Title: Serum free fatty acids in male race-walking athletes before, immediately after, and during recovery from a race walk

Serum was drawn from male student race walkers at four times: fasting before the race walk, immediately after it, 3 h into recovery, and fasting the next morning, 22 h after the exercise. During prolonged endurance exercise, adipose tissue lipolysis releases non-esterified fatty acids into the blood to fuel working muscle. Free fatty acids were quantified by targeted LC-MS/MS.

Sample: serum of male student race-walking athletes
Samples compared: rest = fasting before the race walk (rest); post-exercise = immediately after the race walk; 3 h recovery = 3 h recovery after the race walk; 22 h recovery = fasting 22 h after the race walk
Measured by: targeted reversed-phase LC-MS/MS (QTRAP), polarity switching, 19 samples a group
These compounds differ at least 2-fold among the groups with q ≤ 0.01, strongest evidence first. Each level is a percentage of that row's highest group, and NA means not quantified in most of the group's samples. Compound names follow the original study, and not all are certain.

Compound	rest	post-exercise	3 h recovery	22 h recovery
11-Eicosenoic acid	23	100	39	27
Vaccenic acid	23	100	19	12
Phytanic acid	26	100	39	31
FA 22:2	30	100	41	37
cis-Nonadecenoic acid	32	100	31	26
Rumenic acid	29	100	28	24
Oleic acid	26	100	39	26
Palmitoleic acid	24	100	37	22
Myristic acid	36	100	37	25
Stearic acid	30	100	37	47
FA 20:2	33	100	39	35
Arachidic acid	42	100	51	58
3-Hydroxydecanoic acid	41	100	30	45
Linoleic acid	33	100	42	34
Myristoleic acid	37	100	34	24
Palmitic acid	35	100	43	40
Erucic acid	31	100	65	47
Heptadecanoic acid	41	100	44	41
Nonadecanoic acid	45	100	55	49
alpha-Linolenic acid	38	100	46	34
FA 22:3	44	100	51	49
Pentadecanoic acid	57	100	56	41
gamma-Linolenic acid	37	100	38	39
9-Decenoic acid	49	100	41	59
Lauric acid	50	100	48	42
Stearidonic acid	36	100	34	43
cis-5-Tetradecenoic acid	48	100	36	48
FA 20:3	49	100	45	44
Docosapentaenoic acid	44	100	33	51
Adrenic acid	54	100	48	57
Dihomo-gamma-linolenic acid	52	100	49	52

Every varying fatty acid, saturated, monounsaturated and polyunsaturated alike, is highest immediately after the race walk and falls back during recovery, as expected from exercise-driven lipolysis. Vaccenic and 11-eicosenoic acids show the largest relative surge. The 3 h sample was taken around midday and may reflect food intake, unlike the two fasting samples.